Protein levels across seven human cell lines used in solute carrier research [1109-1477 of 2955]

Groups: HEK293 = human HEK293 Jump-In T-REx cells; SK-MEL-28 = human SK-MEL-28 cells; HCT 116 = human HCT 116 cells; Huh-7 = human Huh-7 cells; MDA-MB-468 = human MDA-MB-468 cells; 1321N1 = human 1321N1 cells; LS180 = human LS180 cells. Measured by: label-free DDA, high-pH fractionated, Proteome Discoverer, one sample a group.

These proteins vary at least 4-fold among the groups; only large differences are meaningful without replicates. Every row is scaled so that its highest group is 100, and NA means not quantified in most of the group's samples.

gene,protein,HEK293,SK-MEL-28,HCT 116,Huh-7,MDA-MB-468,1321N1,LS180
FST,Follistatin,<1,<1,1,19,<1,100,1
CISD2,CDGSH iron-sulfur domain-containing protein 2,23,57,61,68,49,100,37
ARSL,Arylsulfatase L,1,3,2,100,<1,4,<1
PBDC1,Protein PBDC1,38,55,58,3,7,100,55
C4A,Complement C4-A,6,5,5,100,10,10,19
USP42,Ubiquitin carboxyl-terminal hydrolase 42,15,2,6,100,6,47,3
KLHL42,Kelch-like protein 42,11,8,6,11,4,100,4
NECTIN2,Nectin-2,21,21,22,100,33,18,26
NSUN5,28S rRNA (cytosine-C(5))-methyltransferase,39,25,100,38,32,9,54
ERGIC3,Endoplasmic reticulum-Golgi intermediate compartment protein 3,31,100,23,27,22,19,20
PAWR,PRKC apoptosis WT1 regulator protein,34,18,44,100,28,30,32
DBT,"Lipoamide acyltransferase component of branched-chain alpha-keto acid dehydrogenase complex, mitochondrial",47,44,20,37,100,24,41
L3MBTL3,Lethal(3)malignant brain tumor-like protein 3,8,6,22,100,6,3,14
GALNT7,N-acetylgalactosaminyltransferase 7,47,12,29,15,100,35,79
ABHD12,Lysophosphatidylserine lipase ABHD12,17,100,12,72,29,22,38
KAT6A,Histone acetyltransferase KAT6A,26,19,97,100,11,10,25
PRXL2A,Peroxiredoxin-like 2A,19,32,7,100,40,5,34
UNC13B,Protein unc-13 homolog B,19,10,10,14,27,100,20
ITGB5,Integrin beta-5,6,100,22,51,42,49,35
BCKDHA,"2-oxoisovalerate dehydrogenase subunit alpha, mitochondrial",43,43,29,45,94,17,100
PNPLA6,Patatin-like phospholipase domain-containing protein 6,21,91,34,100,60,32,59
ANGEL2,Protein angel homolog 2,4,6,2,3,100,4,6
BUB1,Mitotic checkpoint serine/threonine-protein kinase BUB1,30,16,38,22,22,100,67
LZTS1,Leucine zipper putative tumor suppressor 1,<1,100,5,5,<1,8,2
NIBAN1,Protein Niban 1,81,45,9,9,96,100,8
ANO10,Anoctamin-10,7,26,100,21,23,34,18
APC,Adenomatous polyposis coli protein,40,24,25,16,100,33,27
PCBD1,Pterin-4-alpha-carbinolamine dehydratase,34,8,59,61,35,20,100
AP1M2,AP-1 complex subunit mu-2,5,6,52,10,100,5,99
CCN2,CCN family member 2,3,13,3,100,11,5,1
TACC3,Transforming acidic coiled-coil-containing protein 3,50,22,79,78,34,100,32
CORO7,Coronin-7,73,40,15,23,31,24,100
PSMG3,Proteasome assembly chaperone 3,36,100,25,8,34,44,23
GCAT,"2-amino-3-ketobutyrate coenzyme A ligase, mitochondrial",8,44,100,21,43,28,65
HDHD5,Haloacid dehalogenase-like hydrolase domain-containing 5,42,62,71,71,53,16,100
CPS1,"Carbamoyl-phosphate synthase [ammonia], mitochondrial",12,46,36,100,9,56,84
AKAP8L,A-kinase anchor protein 8-like,79,65,60,56,81,100,22
CTBP2,C-terminal-binding protein 2,71,60,100,5,67,47,67
ALDH5A1,"Succinate-semialdehyde dehydrogenase, mitochondrial",67,6,15,56,100,12,21
PSMG2,Proteasome assembly chaperone 2,26,26,39,13,100,32,25
TMSB4X,Thymosin beta-4,18,41,10,3,71,20,100
DHRS7,Dehydrogenase/reductase SDR family member 7,47,65,51,100,6,16,36
SERPINB9,Serpin B9,21,6,100,100,1,3,13
SLC7A5,Large neutral amino acids transporter small subunit 1,3,72,73,44,26,37,100
LANCL1,Glutathione S-transferase LANCL1,42,45,59,21,68,49,100
OVCA2,Esterase OVCA2,23,58,30,18,10,100,24
VAV2,Guanine nucleotide exchange factor VAV2,18,13,40,100,26,27,4
LSM6,U6 snRNA-associated Sm-like protein LSm6,28,22,50,46,38,26,100
QPCTL,Glutaminyl-peptide cyclotransferase-like protein,11,100,16,24,20,8,28
SH3BP1,SH3 domain-binding protein 1,28,62,80,37,80,10,100
GPD1L,Glycerol-3-phosphate dehydrogenase 1-like protein,55,15,24,32,100,39,90
CARS2,"Probable cysteine--tRNA ligase, mitochondrial",58,100,30,15,75,29,94
DLGAP5,Disks large-associated protein 5,100,28,79,51,34,70,23
ATG7,Ubiquitin-like modifier-activating enzyme ATG7,39,43,21,25,19,100,30
NUDT19,Acyl-coenzyme A diphosphatase NUDT19,100,64,52,16,38,14,84
MAP1S,Microtubule-associated protein 1S,68,89,45,45,100,45,5
HTT,Huntingtin,72,59,20,92,69,41,100
GPX8,Probable glutathione peroxidase 8,21,100,31,54,31,33,7
HAUS6,HAUS augmin-like complex subunit 6,100,43,52,43,22,93,34
SPART,Spartin,78,96,9,5,11,100,10
FHOD1,FH1/FH2 domain-containing protein 1,50,100,50,20,70,67,57
ENSA,Alpha-endosulfine,69,100,21,29,46,23,59
HNMT,Histamine N-methyltransferase,5,8,25,100,62,4,29
CD2BP2,CD2 antigen cytoplasmic tail-binding protein 2,67,59,34,43,23,100,47
IQCE,IQ domain-containing protein E,3,3,<1,100,<1,1,2
RRP7A,Ribosomal RNA-processing protein 7 homolog A,39,56,100,47,17,95,35
ESRP1,Epithelial splicing regulatory protein 1,5,3,65,2,100,11,7
CIP2A,Protein CIP2A,57,47,62,93,31,100,24
SOAT1,Sterol O-acyltransferase 1,14,100,27,67,16,77,4
MFGE8,Lactadherin,10,100,2,12,6,12,3
RAPGEF6,Rap guanine nucleotide exchange factor 6,25,28,100,24,15,25,22
CHAF1B,Chromatin assembly factor 1 subunit B,100,34,58,20,44,25,48
POLE,DNA polymerase epsilon catalytic subunit A,100,20,98,28,43,50,37
LACTB2,Endoribonuclease LACTB2,36,75,45,97,65,13,100
MRPS18A,Large ribosomal subunit protein mL66,24,32,52,21,44,10,100
PARD3,Partitioning defective 3 homolog,100,25,61,77,54,65,41
ARHGAP12,Rho GTPase-activating protein 12,29,32,100,37,22,32,66
PARP4,Protein mono-ADP-ribosyltransferase PARP4,19,75,100,43,39,92,98
ADD2,Beta-adducin,52,4,10,13,5,100,22
FAR1,Fatty acyl-CoA reductase 1,87,48,55,21,33,77,100
TMA7,Translation machinery-associated protein 7,53,69,35,93,22,25,100
IPO8,Importin-8,68,28,100,74,20,42,41
CGN,Cingulin,38,24,71,100,75,35,47
YES1,Tyrosine-protein kinase Yes,31,12,24,22,100,12,36
LPCAT2,Lysophosphatidylcholine acyltransferase 2,22,27,12,4,100,8,21
IL18,Interleukin-18,5,35,23,100,30,96,34
FGFR4,Fibroblast growth factor receptor 4,2,10,1,100,<1,2,1
F11R,Junctional adhesion molecule A,25,33,65,100,72,5,45
GPCPD1,Glycerophosphocholine phosphodiesterase GPCPD1,5,24,16,100,16,53,9
PPP4R1,Serine/threonine-protein phosphatase 4 regulatory subunit 1,41,19,36,100,91,96,23
NUDCD2,NudC domain-containing protein 2,30,34,30,25,100,23,84
TRIM24,Transcription intermediary factor 1-alpha,47,26,31,100,60,32,20
MZT1,Mitotic-spindle organizing protein 1,100,3,4,4,5,11,7
HIRA,Protein HIRA,21,17,52,61,13,100,28
HNRNPH2,Heterogeneous nuclear ribonucleoprotein H2,79,45,39,24,97,16,100
GM2A,Ganglioside GM2 activator,11,72,14,4,100,2,15
GGCX,Vitamin K-dependent gamma-carboxylase,28,70,16,100,24,89,22
FLRT3,Leucine-rich repeat transmembrane protein FLRT3,2,2,<1,100,1,3,4
SCAMP1,Secretory carrier-associated membrane protein 1,49,100,68,78,50,23,54
AXL,Tyrosine-protein kinase receptor UFO,<1,1,12,<1,3,100,<1
MAN2B1,Lysosomal alpha-mannosidase,49,91,11,38,37,100,67
MAPK13,Mitogen-activated protein kinase 13,18,48,20,4,100,1,74
SLC19A1,Reduced folate transporter,11,9,22,14,11,100,6
PSMG1,Proteasome assembly chaperone 1,45,30,48,21,100,75,54
TRAPPC2L,Trafficking protein particle complex subunit 2-like protein,100,4,9,5,21,6,8
EHHADH,Peroxisomal bifunctional enzyme,35,54,45,100,19,18,76
SH3BP4,SH3 domain-binding protein 4,22,100,30,41,48,56,37
ELOA,Elongin-A,54,100,54,18,37,38,25
NCCRP1,F-box only protein 50,1,5,<1,<1,100,2,1
POLA2,DNA polymerase alpha subunit B,82,28,65,24,36,100,43
EHBP1,EH domain-binding protein 1,32,53,19,56,24,100,20
YTHDF3,YTH domain-containing family protein 3,15,24,64,100,13,85,24
CASP4,Caspase-4,2,100,6,17,25,36,50
NELFA,Negative elongation factor A,54,33,100,97,21,67,65
PRPS2,Ribose-phosphate pyrophosphokinase 2,66,47,86,8,100,49,84
MCU,"Calcium uniporter protein, mitochondrial",27,24,100,55,30,29,58
WDR55,WD repeat-containing protein 55,34,61,59,37,23,100,26
MIPEP,Mitochondrial intermediate peptidase,48,76,86,43,38,24,100
TRMT1L,tRNA (guanine(27)-N(2))-dimethyltransferase,100,34,40,16,36,33,51
CCS,Copper chaperone for superoxide dismutase,11,11,8,100,26,6,34
TSPAN8,Tetraspanin-8,<1,<1,<1,<1,NA,<1,100
AACS,Acetoacetyl-CoA synthetase,60,20,15,32,100,41,50
CFL2,Cofilin-2,100,46,48,46,12,58,10
CCNA2,Cyclin-A2,22,28,57,58,44,100,28
NNMT,Nicotinamide N-methyltransferase,<1,100,3,6,5,10,1
PLBD2,Putative phospholipase B-like 2,30,63,49,100,16,35,28
BCAT1,"Branched-chain-amino-acid aminotransferase, cytosolic",38,<1,2,59,2,79,100
CYRIB,CYFIP-related Rac1 interactor B,19,79,98,43,53,64,100
AURKB,Aurora kinase B,63,59,100,41,28,64,21
ATP6V1B1,"V-type proton ATPase subunit B, kidney isoform",6,2,3,8,100,6,2
SEC61A1,Protein transport protein Sec61 subunit alpha isoform 1,10,100,62,56,51,33,85
ATG4B,Cysteine protease ATG4B,17,100,37,31,17,36,24
CDC123,Translation initiation factor eIF2 assembly protein,51,36,100,18,29,69,12
ASL,Argininosuccinate lyase,19,64,49,100,47,43,98
HOMER3,Homer protein homolog 3,15,7,15,22,100,52,15
DNMBP,Dynamin-binding protein,45,15,100,29,13,83,41
DIAPH3,Protein diaphanous homolog 3,49,22,38,52,100,70,23
HMGA2,High mobility group protein HMGI-C,34,41,31,100,<1,70,3
DOCK10,Dedicator of cytokinesis protein 10,5,100,7,4,16,63,11
SULT2A1,Sulfotransferase 2A1,1,<1,2,100,<1,<1,<1
MRPL1,Large ribosomal subunit protein uL1m,27,19,80,46,67,49,100
NEDD1,Protein NEDD1,25,52,100,17,19,15,26
GLB1,Beta-galactosidase,39,100,36,98,53,21,95
TYK2,Non-receptor tyrosine-protein kinase TYK2,31,34,12,38,100,27,24
FAM76A,Protein FAM76A,9,7,53,11,4,3,100
WARS2,"Tryptophan--tRNA ligase, mitochondrial",29,100,10,39,34,38,17
RABL2B,Rab-like protein 2B,2,4,10,2,7,100,2
TBC1D17,TBC1 domain family member 17,59,34,12,29,70,100,22
CPPED1,Serine/threonine-protein phosphatase CPPED1,22,100,8,59,12,21,31
MAST2,Microtubule-associated serine/threonine-protein kinase 2,12,18,45,100,6,7,4
DGLUCY,"D-glutamate cyclase, mitochondrial",15,7,33,12,11,7,100
RAB13,Ras-related protein Rab-13,30,32,28,24,47,100,53
CYP2S1,Cytochrome P450 2S1,9,2,15,4,17,3,100
PTPRK,Receptor-type tyrosine-protein phosphatase kappa,29,21,13,100,81,31,52
MUC13,Mucin-13,2,3,<1,5,1,<1,100
WBP2,WW domain-binding protein 2,23,28,26,16,100,25,15
LTV1,Protein LTV1 homolog,100,51,85,58,59,87,19
GPX4,Phospholipid hydroperoxide glutathione peroxidase GPX4,52,62,25,35,100,35,93
TRIM56,E3 ubiquitin-protein ligase TRIM56,13,77,43,61,51,100,46
PPP6R2,Serine/threonine-protein phosphatase 6 regulatory subunit 2,26,53,31,100,24,36,28
AMOT,Angiomotin,100,15,6,6,23,7,16
S100B,Protein S100-B,NA,100,<1,NA,1,<1,<1
AMDHD2,N-acetylglucosamine-6-phosphate deacetylase,12,100,18,24,21,50,24
MCM10,Protein MCM10 homolog,100,7,15,19,8,16,7
UBE2T,Ubiquitin-conjugating enzyme E2 T,57,41,100,44,46,53,18
GTF2IRD1,General transcription factor II-I repeat domain-containing protein 1,4,1,100,2,3,14,11
TSPAN6,Tetraspanin-6,33,18,9,100,25,3,24
LRWD1,Leucine-rich repeat and WD repeat-containing protein 1,64,33,42,49,50,100,20
BRD3,Bromodomain-containing protein 3,100,27,12,46,24,26,12
RB1,Retinoblastoma-associated protein,26,63,85,40,5,70,100
WDR81,WD repeat-containing protein 81,38,100,52,90,21,12,30
SNX18,Sorting nexin-18,15,100,24,13,22,10,4
BCL2L13,Bcl-2-like protein 13,21,100,19,68,47,25,19
PPM1F,Protein phosphatase 1F,66,100,21,34,13,31,13
ADGRG6,Adhesion G-protein coupled receptor G6,17,8,6,100,11,2,2
DENND11,DENN domain-containing protein 11,10,45,63,100,10,3,10
ENPP1,Ectonucleotide pyrophosphatase/phosphodiesterase family member 1,51,97,41,100,15,22,14
L1RE1,LINE-1 retrotransposable element ORF1 protein,20,6,2,100,7,6,23
DAD1,Dolichyl-diphosphooligosaccharide--protein glycosyltransferase subunit DAD1,38,39,66,100,80,11,88
FOXRED1,FAD-dependent oxidoreductase domain-containing protein 1,21,12,39,39,43,25,100
IL6ST,Interleukin-6 receptor subunit beta,4,9,2,100,13,16,2
DAG1,Dystroglycan 1,57,52,43,100,52,39,14
ADPGK,ADP-dependent glucokinase,31,100,56,79,18,29,32
GAR1,H/ACA ribonucleoprotein complex subunit 1,49,33,91,64,23,100,66
SNTB2,Beta-2-syntrophin,36,63,31,100,28,70,19
HOOK3,Protein Hook homolog 3,55,84,47,72,66,100,22
CRACR2A,EF-hand calcium-binding domain-containing protein 4B,1,11,100,2,<1,8,2
INPP5D,"Phosphatidylinositol 3,4,5-trisphosphate 5-phosphatase 1",6,6,5,37,5,1,100
CEP170B,Centrosomal protein of 170 kDa protein B,39,80,100,22,82,22,52
MSI2,RNA-binding protein Musashi homolog 2,31,100,75,57,23,58,76
DR1,Protein Dr1,10,28,15,14,24,100,15
YARS2,"Tyrosine--tRNA ligase, mitochondrial",100,57,58,53,25,77,60
SDF2,Stromal cell-derived factor 2,19,53,14,28,100,16,8
MALT1,Mucosa-associated lymphoid tissue lymphoma translocation protein 1,70,22,72,32,16,100,16
GAMT,Guanidinoacetate N-methyltransferase,37,6,52,100,15,8,16
TPRKB,EKC/KEOPS complex subunit TPRKB,10,14,19,18,19,100,16
RAB6A,Ras-related protein Rab-6A,40,56,49,59,18,24,100
PARVA,Alpha-parvin,16,100,41,39,75,15,72
NBN,Nibrin,100,46,15,39,59,35,32
SULT2B1,Sulfotransferase 2B1,4,4,5,1,100,29,13
VPS50,Syndetin,35,28,33,21,100,21,49
FAM111B,Serine protease FAM111B,34,8,24,9,100,74,25
PYCR3,Pyrroline-5-carboxylate reductase 3,50,57,71,70,25,100,86
LYPLA1,Acyl-protein thioesterase 1,27,58,49,62,83,24,100
SNX7,Sorting nexin-7,11,100,17,15,15,90,12
SLFN5,Schlafen family member 5,13,29,8,10,100,18,6
MFF,Mitochondrial fission factor,32,100,25,64,29,93,23
RARRES1,Retinoic acid receptor responder protein 1,<1,<1,<1,<1,100,<1,2
BCAR3,Breast cancer anti-estrogen resistance protein 3,36,15,41,12,22,100,8
ZDHHC5,Palmitoyltransferase ZDHHC5,17,22,28,100,38,23,26
TOM1,Target of Myb1 membrane trafficking protein,23,97,26,100,47,46,45
NENF,Neudesin,30,45,36,10,100,36,45
OSTC,Oligosaccharyltransferase complex subunit OSTC,30,19,47,100,3,24,32
ISG15,Ubiquitin-like protein ISG15,2,10,54,48,43,11,100
PALS2,Protein PALS2,88,40,71,100,39,47,25
ARHGEF11,Rho guanine nucleotide exchange factor 11,27,100,25,19,23,36,32
ARFGAP3,ADP-ribosylation factor GTPase-activating protein 3,41,100,15,81,76,53,35
IBTK,Inhibitor of Bruton tyrosine kinase,24,37,100,23,28,5,15
DNAJC10,DnaJ homolog subfamily C member 10,66,100,16,44,48,32,54
HPCAL1,Hippocalcin-like protein 1,15,100,94,38,65,92,41
COL1A2,Collagen alpha-2(I) chain,3,6,3,17,5,100,2
ACSS3,"Acyl-CoA synthetase short-chain family member 3, mitochondrial",2,17,2,100,3,32,4
STK24,Serine/threonine-protein kinase 24,19,53,68,34,100,57,64
IPO11,Importin-11,41,100,58,34,44,18,73
ITPR1,"Inositol 1,4,5-trisphosphate-gated calcium channel ITPR1",28,36,100,99,4,8,4
ATP6V0D1,V-type proton ATPase subunit d 1,16,87,39,100,17,33,51
IRAK1,Interleukin-1 receptor-associated kinase 1,45,17,20,8,100,43,21
DUSP23,Dual specificity protein phosphatase 23,11,25,100,9,96,43,92
TOMM20,Mitochondrial import receptor subunit TOM20 homolog,48,31,100,80,72,12,9
STARD10,START domain-containing protein 10,6,6,8,79,36,3,100
SLC16A3,Monocarboxylate transporter 4,3,3,100,14,<1,72,39
SYNE3,Nesprin-3,8,20,9,14,41,28,100
GOLM1,Golgi membrane protein 1,59,75,100,19,86,31,49
ATP5PF,"ATP synthase peripheral stalk subunit F6, mitochondrial",35,62,57,76,87,19,100
MRPL23,Large ribosomal subunit protein uL23m,42,100,34,28,17,19,38
MRPL14,Large ribosomal subunit protein uL14m,17,100,29,9,49,15,51
CLIP2,CAP-Gly domain-containing linker protein 2,62,64,71,100,24,69,57
LMCD1,LIM and cysteine-rich domains protein 1,100,43,7,99,29,16,22
SOX10,Transcription factor SOX-10,<1,100,<1,<1,<1,<1,<1
ASMTL,Probable bifunctional dTTP/UTP pyrophosphatase/methyltransferase protein,73,10,100,46,24,29,40
MAZ,Myc-associated zinc finger protein,100,24,37,22,28,42,21
GRK2,Beta-adrenergic receptor kinase 1,29,25,40,100,34,14,44
EXPH5,Exophilin-5,6,8,7,100,29,47,23
DHTKD1,2-oxoadipate dehydrogenase complex component E1,37,40,11,16,100,23,19
OPLAH,5-oxoprolinase,8,4,34,100,17,11,85
PDCL3,Phosducin-like protein 3,54,44,51,47,48,100,19
RPS6KA5,Ribosomal protein S6 kinase alpha-5,39,73,100,10,20,18,43
NDUFB4,NADH dehydrogenase [ubiquinone] 1 beta subcomplex subunit 4,55,49,59,40,46,25,100
USP32,Ubiquitin carboxyl-terminal hydrolase 32,100,33,23,19,9,39,11
SHCBP1,SHC SH2 domain-binding protein 1,16,29,59,33,40,100,10
CNN1,Calponin-1,1,2,4,100,1,<1,4
RPH3A,Rabphilin-3A,3,100,17,2,7,4,13
NR2C2AP,Nuclear receptor 2C2-associated protein,8,36,100,22,22,15,13
RLF,Zinc finger protein Rlf,15,13,23,14,100,16,8
LTN1,E3 ubiquitin-protein ligase listerin,89,44,14,61,54,100,46
JMJD1C,Probable JmjC domain-containing histone demethylation protein 2C,32,13,55,100,31,35,37
PRR14L,Protein PRR14L,17,28,26,100,16,31,23
ZMYM3,Zinc finger MYM-type protein 3,44,24,42,57,100,32,61
SQLE,Squalene monooxygenase,27,13,30,100,31,14,21
SMARCA1,SWI/SNF-related matrix-associated actin-dependent regulator of chromatin subfamily A member 1,21,31,32,100,10,4,8
VPS9D1,VPS9 domain-containing protein 1,<1,8,1,<1,3,<1,100
PRKCI,Protein kinase C iota type,70,55,18,71,100,59,46
PCCB,"Propionyl-CoA carboxylase beta chain, mitochondrial",36,24,35,47,57,27,100
CHEK2,Serine/threonine-protein kinase Chk2,42,100,28,38,25,21,29
PHIP,PH-interacting protein,70,70,62,65,100,54,24
DHRS3,Short-chain dehydrogenase/reductase 3,10,<1,6,12,100,4,17
ARL1,ADP-ribosylation factor-like protein 1,23,61,44,32,88,71,100
TTC17,Tetratricopeptide repeat protein 17,8,32,13,31,100,21,12
NME2,Nucleoside diphosphate kinase B,67,16,9,2,7,100,17
RB1CC1,RB1-inducible coiled-coil protein 1,40,32,100,37,31,39,12
TRUB1,Pseudouridylate synthase TRUB1,79,40,100,24,24,26,29
SCPEP1,Retinoid-inducible serine carboxypeptidase,13,89,15,4,100,5,33
IMPA2,Inositol monophosphatase 2,9,8,12,28,100,12,27
GGA2,ADP-ribosylation factor-binding protein GGA2,29,100,28,18,20,22,35
PRC1,Protein regulator of cytokinesis 1,100,53,63,40,29,71,24
MPHOSPH8,M-phase phosphoprotein 8,29,16,31,26,16,19,100
ELAPOR1,Endosome/lysosome-associated apoptosis and autophagy regulator 1,5,5,6,5,100,1,59
MTUS1,Microtubule-associated tumor suppressor 1,50,12,100,94,34,41,34
SFSWAP,"Splicing factor, suppressor of white-apricot homolog",63,79,68,78,24,100,62
SLFN11,Schlafen family member 11,100,16,4,27,50,95,9
JPT2,Jupiter microtubule associated homolog 2,28,58,89,55,54,16,100
YRDC,Threonylcarbamoyl-AMP synthase,57,29,100,13,71,51,76
STAT6,Signal transducer and activator of transcription 6,7,32,16,20,27,24,100
MACROD1,ADP-ribose glycohydrolase MACROD1,11,12,39,15,100,12,54
NFIX,Nuclear factor 1 X-type,12,69,9,3,56,100,41
ASGR1,Asialoglycoprotein receptor 1,<1,23,11,100,1,<1,2
GBP1,Guanylate-binding protein 1,22,15,3,17,100,28,5
XYLB,Xylulose kinase,20,48,12,100,7,31,22
MEAK7,MTOR-associated protein MEAK7,31,27,18,27,100,68,19
PTTG1IP,Pituitary tumor-transforming gene 1 protein-interacting protein,20,72,7,100,13,38,10
AIFM2,Ferroptosis suppressor protein 1,50,72,48,42,4,28,100
TATDN1,Deoxyribonuclease TATDN1,40,22,100,61,54,68,38
R3HCC1,R3H and coiled-coil domain-containing protein 1,12,11,100,10,4,6,3
ELMO3,Engulfment and cell motility protein 3,2,100,30,4,59,13,48
RAB11FIP5,Rab11 family-interacting protein 5,25,55,22,23,7,100,20
TNS1,Tensin-1,68,100,10,52,27,98,7
AMBRA1,Activating molecule in BECN1-regulated autophagy protein 1,21,11,100,23,24,12,14
THNSL1,Threonine synthase-like 1,23,42,71,44,36,34,100
CTH,Cystathionine gamma-lyase,38,42,21,23,15,23,100
POLB,DNA polymerase beta,38,100,48,35,26,19,33
MPG,DNA-3-methyladenine glycosylase,35,41,21,23,34,100,34
MAP4K4,Mitogen-activated protein kinase kinase kinase kinase 4,65,35,61,100,19,77,48
TXNDC9,Thioredoxin domain-containing protein 9,53,77,27,55,68,100,21
HIP1,Huntingtin-interacting protein 1,69,45,41,24,35,100,57
STK26,Serine/threonine-protein kinase 26,100,7,35,61,75,9,27
GRHL2,Grainyhead-like protein 2 homolog,3,11,33,18,100,4,37
MAP1A,Microtubule-associated protein 1A,8,15,21,19,8,100,10
SLC25A12,"Electrogenic aspartate/glutamate antiporter SLC25A12, mitochondrial",66,92,51,14,61,100,83
ALAD,Delta-aminolevulinic acid dehydratase,40,100,15,61,42,59,46
IGSF1,Immunoglobulin superfamily member 1,11,<1,3,100,1,<1,<1
PM20D2,Xaa-Arg dipeptidase,100,17,41,44,62,4,67
TRIM16,Tripartite motif-containing protein 16,10,15,46,22,80,20,100
COX7A2,"Cytochrome c oxidase subunit 7A2, mitochondrial",<1,67,67,100,17,29,89
SIPA1L3,Signal-induced proliferation-associated 1-like protein 3,24,29,33,76,100,85,32
NSD1,"Histone-lysine N-methyltransferase, H3 lysine-36 specific",47,23,28,30,100,33,35
AFG2B,ATPase family gene 2 protein homolog B,46,100,68,38,24,47,54
TARS2,"Threonine--tRNA ligase, mitochondrial",100,67,19,46,59,49,84
SYTL2,Synaptotagmin-like protein 2,<1,100,7,8,6,2,19
FBXO2,F-box only protein 2,2,59,100,95,6,2,6
SARG,Specifically androgen-regulated gene protein,7,6,54,10,100,4,42
ENDOD1,Endonuclease domain-containing 1 protein,11,100,73,7,30,16,85
PARP9,Protein mono-ADP-ribosyltransferase PARP9,15,100,19,15,25,29,21
GHDC,GH3 domain-containing protein,27,36,100,24,30,17,34
SYNGR2,Synaptogyrin-2,31,7,58,34,100,7,94
PHF5A,PHD finger-like domain-containing protein 5A,37,45,43,30,100,25,87
THG1L,Probable tRNA(His) guanylyltransferase,18,32,46,8,22,100,34
P3H3,Prolyl 3-hydroxylase 3,34,6,15,4,4,100,10
HEATR3,HEAT repeat-containing protein 3,78,35,22,67,100,24,35
MAGI3,"Membrane-associated guanylate kinase, WW and PDZ domain-containing protein 3",23,21,13,37,100,25,15
S100A2,Protein S100-A2,1,3,7,4,45,100,2
PLCD3,"1-phosphatidylinositol 4,5-bisphosphate phosphodiesterase delta-3",9,8,31,6,6,17,100
DUSP9,Dual specificity protein phosphatase 9,2,4,15,100,<1,1,<1
FNBP1,Formin-binding protein 1,50,32,24,56,29,100,69
PLEKHA5,Pleckstrin homology domain-containing family A member 5,75,69,51,100,9,38,49
LMF2,Lipase maturation factor 2,30,100,6,40,31,8,16
COA3,"Cytochrome c oxidase assembly factor 3 homolog, mitochondrial",100,84,21,90,32,16,52
POLD2,DNA polymerase delta subunit 2,45,23,45,25,100,53,38
SDC4,Syndecan-4,1,2,6,61,10,100,1
VPS13B,Intermembrane lipid transfer protein VPS13B,20,9,100,13,18,20,54
SAR1B,Small COPII coat GTPase SAR1B,53,62,19,61,100,53,51
CAMSAP3,Calmodulin-regulated spectrin-associated protein 3,65,15,23,77,70,100,87
MIA2,Melanoma inhibitory activity protein 2,44,31,25,100,43,20,71
CA8,Carbonic anhydrase-related protein,73,100,2,4,1,1,9
DCLK1,Serine/threonine-protein kinase DCLK1,11,18,2,40,2,100,1
SLC39A14,Metal cation symporter ZIP14,13,54,13,100,8,15,43
NHSL3,NHS-like protein 3,50,13,27,24,100,15,62
TIMMDC1,"Complex I assembly factor TIMMDC1, mitochondrial",55,100,36,28,47,44,22
PGM2L1,"Glucose 1,6-bisphosphate synthase",28,10,20,100,84,30,19
ECD,Protein ecdysoneless homolog,100,34,55,28,28,36,17
TNIK,TRAF2 and NCK-interacting protein kinase,63,100,34,77,18,14,41
UBE2V2,Ubiquitin-conjugating enzyme E2 variant 2,30,34,58,78,100,26,22
CD276,CD276 antigen,52,97,20,100,13,48,26
TRIM71,E3 ubiquitin-protein ligase TRIM71,<1,3,2,100,1,1,3
PPL,Periplakin,15,21,78,48,20,16,100
VPS26B,Vacuolar protein sorting-associated protein 26B,28,59,100,37,48,15,43
CUL7,Cullin-7,100,34,29,28,92,42,15
SMURF1,E3 ubiquitin-protein ligase SMURF1,5,2,7,100,3,5,3
ARF5,ADP-ribosylation factor 5,53,26,82,45,100,25,81
PACS1,Phosphofurin acidic cluster sorting protein 1,34,26,47,100,57,25,30
CFDP1,Craniofacial development protein 1,41,16,48,41,100,30,39
RIOX2,Ribosomal oxygenase 2,35,72,100,47,75,60,21
RALGAPA2,Ral GTPase-activating protein subunit alpha-2,8,6,7,100,26,13,26
GLMN,Glomulin,43,17,39,83,28,100,28
RBBP9,Serine hydrolase RBBP9,50,76,14,92,80,100,60
MED17,Mediator of RNA polymerase II transcription subunit 17,29,100,48,36,24,62,35
ALDH1A2,Retinal dehydrogenase 2,100,7,1,46,1,8,19
CCNB1,G2/mitotic-specific cyclin-B1,35,20,100,43,29,19,11
PATZ1,"POZ-, AT hook-, and zinc finger-containing protein 1",19,100,16,21,14,13,24
MAPRE2,Microtubule-associated protein RP/EB family member 2,100,66,20,75,11,20,48